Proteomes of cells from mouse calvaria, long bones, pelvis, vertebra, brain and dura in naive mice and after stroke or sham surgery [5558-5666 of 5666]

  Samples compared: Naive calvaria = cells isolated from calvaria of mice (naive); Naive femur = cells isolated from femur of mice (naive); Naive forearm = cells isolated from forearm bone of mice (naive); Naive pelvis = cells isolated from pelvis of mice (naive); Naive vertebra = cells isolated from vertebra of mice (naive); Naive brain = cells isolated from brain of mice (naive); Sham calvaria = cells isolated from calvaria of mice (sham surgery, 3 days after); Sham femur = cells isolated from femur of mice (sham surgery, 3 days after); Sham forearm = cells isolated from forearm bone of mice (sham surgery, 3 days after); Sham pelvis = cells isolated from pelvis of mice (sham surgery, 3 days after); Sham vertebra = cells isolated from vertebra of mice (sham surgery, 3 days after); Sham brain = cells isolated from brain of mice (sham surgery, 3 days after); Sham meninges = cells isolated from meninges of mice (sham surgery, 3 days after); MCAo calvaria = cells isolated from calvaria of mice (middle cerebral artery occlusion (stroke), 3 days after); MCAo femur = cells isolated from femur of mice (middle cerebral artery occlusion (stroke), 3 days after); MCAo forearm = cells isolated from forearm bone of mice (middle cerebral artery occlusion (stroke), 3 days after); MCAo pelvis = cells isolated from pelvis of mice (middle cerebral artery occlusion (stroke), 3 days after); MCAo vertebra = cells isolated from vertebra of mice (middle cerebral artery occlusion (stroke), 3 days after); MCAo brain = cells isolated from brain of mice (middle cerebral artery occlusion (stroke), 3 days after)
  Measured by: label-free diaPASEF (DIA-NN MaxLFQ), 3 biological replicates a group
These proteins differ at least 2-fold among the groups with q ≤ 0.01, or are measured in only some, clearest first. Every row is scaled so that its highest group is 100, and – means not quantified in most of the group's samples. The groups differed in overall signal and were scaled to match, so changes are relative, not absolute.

Gene,Naive calvaria,Naive femur,Naive forearm,Naive pelvis,Naive vertebra,Naive brain,Sham calvaria,Sham femur,Sham forearm,Sham pelvis,Sham vertebra,Sham brain,Sham meninges,MCAo calvaria,MCAo femur,MCAo forearm,MCAo pelvis,MCAo vertebra,MCAo brain
Slc22a23,–,–,–,–,–,100,–,–,–,–,–,84,–,–,–,–,–,–,87
Kcnd3,–,–,–,–,–,100,–,–,–,–,–,69,–,–,–,–,–,–,66
Prim1,87,98,97,100,77,–,89,73,77,84,68,–,–,65,87,73,69,58,–
Cep55,–,94,77,81,62,66,63,83,69,93,66,–,–,–,56,100,89,82,–
Colec10,50,–,–,–,–,–,58,–,–,–,–,–,59,100,–,–,–,–,–
Gmfg,58,66,74,76,66,–,69,92,78,74,70,–,–,80,51,100,91,95,–
Nlgn2,–,–,–,–,–,100,–,–,–,–,–,74,–,–,–,–,–,–,82
Plcb2,84,77,77,72,64,–,93,88,100,90,88,–,–,70,89,81,82,68,–
Pold1,72,59,61,66,57,–,56,58,57,55,50,–,–,56,100,66,60,56,–
Kcnc2,–,–,–,–,–,85,–,–,–,–,–,100,–,–,–,–,–,–,62
Magi2,–,–,–,–,–,79,–,–,–,–,–,68,–,–,–,–,–,–,100
Ptpn5,–,–,–,–,–,100,–,–,–,–,–,73,–,–,–,–,–,–,62
Aga,58,47,67,50,64,–,–,49,61,57,57,–,100,–,53,55,65,74,84
Dlgap3,–,–,–,–,–,83,–,–,–,–,–,91,–,–,–,–,–,–,100
Lzts3,–,–,–,–,–,73,–,–,–,–,–,82,–,–,–,–,–,–,100
Cpne4,–,–,–,–,–,100,–,–,–,–,–,93,–,–,–,–,–,–,70
Csl,100,–,–,41,66,88,–,51,41,49,50,73,–,–,–,76,78,65,71
Rasgrf2,–,–,–,–,–,100,–,–,–,–,–,82,–,–,–,–,–,–,68
Ccdc180,–,49,55,–,–,53,–,–,72,–,86,61,–,–,67,80,100,–,87
Tbx4,–,–,–,–,–,–,–,65,100,93,72,–,–,–,–,71,67,–,–
Tnpo3,95,64,61,64,54,100,86,61,72,65,65,68,–,71,71,75,82,81,69
Prune2,–,–,–,–,–,94,–,–,–,–,–,100,–,–,–,–,–,–,79
Ptrh1,–,–,–,–,–,100,–,–,–,–,–,78,–,–,–,–,–,–,98
Adgrg3,55,100,83,94,77,–,52,70,84,100,93,–,–,70,82,86,91,72,–
Fam241b,–,–,–,–,–,75,–,–,–,–,–,50,–,–,–,–,–,–,100
Ppfia4,–,–,–,–,–,79,–,–,–,–,66,87,–,–,–,–,–,–,100
Pianp,–,–,–,–,–,61,–,–,–,–,–,79,–,–,–,–,–,–,100
Lrch4,62,100,79,80,71,–,63,89,91,93,71,–,–,100,92,81,81,78,–
Slc7a11,–,–,–,–,–,100,–,–,–,–,–,60,–,–,–,–,–,–,65
Tacc2,–,–,–,–,–,61,–,–,–,–,57,78,–,–,–,–,–,60,100
Arpp21,–,–,–,–,–,58,–,–,–,–,–,83,–,–,–,–,–,–,100
Rab3c,–,–,–,–,–,100,–,–,–,–,–,91,–,–,–,–,–,–,88
Ino80b,–,–,71,–,–,–,–,–,–,100,–,–,–,–,62,47,–,–,–
Trim3,–,–,–,–,–,100,–,–,–,–,–,87,–,–,–,–,–,–,93
Ilkap,91,87,100,90,77,–,79,77,83,76,69,–,–,98,84,85,90,74,–
Iqsec2,–,–,–,–,–,100,–,–,–,–,–,91,–,–,–,–,–,–,85
Rgs20,–,–,–,–,–,78,–,–,–,–,–,100,–,–,–,–,–,–,88
Slc12a1,–,–,–,–,75,–,–,–,–,–,94,96,–,–,–,–,–,100,–
Stx11,60,79,80,88,87,55,–,97,75,90,85,–,–,77,50,100,89,77,–
Gfra2,–,–,–,–,–,66,–,–,–,–,–,100,–,–,–,–,–,–,97
Psd3,–,–,–,–,–,92,–,89,–,–,–,100,–,–,–,–,–,–,91
Adgrl1,–,–,–,–,–,87,–,–,–,–,–,100,–,–,–,–,–,–,94
Tnip2,–,100,–,99,–,–,–,77,–,53,–,–,78,81,–,98,81,85,–
Msh2,100,84,77,84,73,–,48,64,59,58,51,48,–,73,70,74,75,55,–
Cacng2,–,–,–,–,–,68,–,–,–,–,–,100,–,–,–,–,–,–,82
Cacna2d3,–,–,–,–,–,92,–,–,–,–,–,85,–,–,–,–,–,–,100
Gabbr2,–,–,–,–,–,99,–,–,–,–,–,100,–,–,–,–,–,–,71
Shc3,–,–,–,–,–,100,–,–,–,–,–,87,–,–,–,–,–,–,92
Numbl,–,–,–,–,–,96,–,–,–,–,–,88,–,–,–,–,–,–,100
Cdk2,100,89,75,80,71,–,59,95,71,82,82,–,–,94,72,72,72,70,–
Cd48,60,73,65,62,61,–,100,67,77,79,73,–,–,62,67,68,64,58,–
Pstpip1,65,87,80,81,76,–,69,94,96,100,83,–,–,85,69,95,90,73,–
Rab3b,–,–,–,–,–,84,–,–,–,–,–,100,–,–,–,–,–,–,99
Adam11,–,–,–,–,–,81,–,–,–,–,–,100,–,–,–,–,–,–,78
Prrt3,–,–,–,–,–,91,–,–,–,–,–,100,–,–,–,–,–,–,74
Scn2a,–,–,–,–,–,100,–,–,–,–,–,97,–,–,–,–,–,–,88
Rab9b,–,–,–,–,–,67,–,–,–,–,–,100,–,–,–,–,–,–,78
Grm7,–,–,–,–,–,100,–,–,–,–,–,96,–,–,–,–,–,–,80
Tent4b,–,64,85,87,98,–,–,100,83,93,76,–,–,–,–,–,–,–,–
Kcnma1,–,–,–,–,–,100,–,–,–,–,–,96,–,–,–,–,–,–,74
Tenm4,–,–,–,–,–,69,–,–,–,–,–,77,–,–,–,100,–,–,61
Shmt1,100,76,70,73,86,–,85,83,77,78,70,–,–,85,88,96,95,83,–
Syn3,–,–,–,–,–,100,–,–,–,–,–,90,–,–,–,–,–,–,87
Rims1,–,–,–,–,–,87,–,–,–,–,–,95,–,–,–,–,–,–,100
Cmtr1,71,81,81,80,80,–,100,72,83,70,66,–,–,84,86,78,74,72,–
Kcnq2,–,–,–,–,–,100,–,–,–,–,–,94,–,–,–,–,–,–,70
Kcnj6,–,–,–,–,–,100,–,–,–,–,–,91,–,–,–,–,–,–,70
Adgrb3,–,–,–,–,–,100,–,–,62,–,–,86,–,–,–,–,–,–,95
Camk4,–,–,–,–,–,87,–,–,–,–,–,100,–,–,–,–,–,–,96
Mark1,–,–,–,–,–,70,–,–,–,–,–,100,–,–,–,–,–,–,77
Btbd17,–,–,–,–,–,100,–,–,–,–,–,73,–,–,–,–,–,–,72
Rgs6,–,–,–,–,–,72,–,–,–,–,–,77,–,–,–,–,–,–,100
Ptprs,–,–,–,–,–,87,–,–,–,–,–,88,–,100,–,–,–,–,91
Baalc,–,–,–,–,–,70,–,–,–,–,–,100,–,–,–,–,–,–,85
Slc4a8,–,–,–,–,–,100,–,–,–,–,–,79,–,–,–,–,–,–,68
Trim9,–,–,–,–,–,100,–,–,–,–,–,99,–,–,–,–,–,–,92
Kctd16,–,–,–,–,–,100,–,–,–,–,–,93,–,–,–,–,–,–,74
Kcnd2,–,–,–,–,–,100,–,–,–,–,–,80,–,–,–,–,–,–,72
D430041D05Rik,–,–,–,–,–,80,–,–,–,–,–,100,–,–,–,–,–,–,98
Rasal1,–,–,–,–,–,94,–,–,–,–,–,99,–,–,–,–,–,–,100
Slc6a17,–,–,–,–,–,100,–,–,–,–,–,93,–,–,–,–,–,–,92
Cacnb4,–,–,–,–,–,100,–,–,–,–,–,72,–,–,–,–,–,–,95
Slc24a4,–,–,–,–,–,100,–,–,–,–,–,73,–,–,–,–,–,–,92
Rrm1,94,90,94,91,82,–,95,97,87,86,80,–,–,88,89,100,96,70,–
Cbarp,–,–,–,–,–,73,–,–,–,–,–,85,–,–,–,–,–,–,100
Kcnj3,–,–,–,–,–,98,–,–,–,100,–,88,–,–,–,–,–,–,75
Csmd3,–,–,–,–,–,99,–,–,–,–,–,100,–,–,–,–,–,–,80
Ntrk2,–,–,–,–,–,77,–,–,–,–,–,86,–,–,–,–,–,–,100
Fsd1,–,–,–,–,–,98,–,–,–,–,–,100,–,–,–,–,–,–,74
Krt19,–,–,–,–,89,–,–,–,–,–,100,–,–,–,–,–,–,90,–
Grin2a,–,–,–,–,–,100,–,–,–,–,–,88,–,–,–,–,85,–,92
Slitrk1,–,–,–,–,–,88,–,–,–,–,–,100,–,–,–,–,–,–,94
Rgs17,–,–,–,–,–,100,–,–,–,80,–,80,–,–,–,–,–,–,99
Fam171a2,–,–,–,–,–,79,–,–,–,–,–,100,–,–,–,–,–,–,73
Cacng8,–,–,–,–,–,87,–,–,–,–,–,75,–,–,–,–,–,–,100
Nudt10/Nudt11,–,–,–,–,–,95,–,–,–,–,–,90,–,–,–,–,–,–,100
Pcdhga4,–,–,–,–,–,72,–,–,–,–,–,100,–,–,–,–,–,–,90
Nrxn3,–,–,–,–,–,100,–,–,–,–,–,82,–,–,–,–,–,–,99
Magi1,–,–,–,–,–,80,–,–,–,–,–,89,–,–,–,–,–,–,100
Necab2,–,–,–,–,–,81,–,–,–,–,–,94,–,–,–,–,–,–,100
Map2k3,77,84,81,80,92,–,78,100,85,81,87,–,–,–,91,77,79,80,–
Cacng3,–,–,–,–,–,81,–,–,–,–,–,100,–,–,–,–,–,–,82
Pcdhgc5,–,–,–,–,–,81,–,–,–,–,–,79,–,–,–,–,–,–,100
Ajm1,–,–,–,–,–,86,–,–,–,–,–,96,–,–,–,–,–,–,100
Pcdh10,–,–,–,–,–,83,–,–,–,–,–,82,–,–,–,–,–,–,100
Myoz3,–,–,–,–,–,–,–,–,–,–,100,–,–,–,–,–,–,91,–
Actr3b,–,–,–,–,–,91,–,–,–,–,–,100,–,–,–,–,–,–,90
Cnksr2,–,–,–,–,–,97,–,–,–,–,–,100,–,–,–,–,–,–,98
Arrdc3,–,–,–,–,–,–,–,–,–,–,–,100,–,–,–,–,–,–,–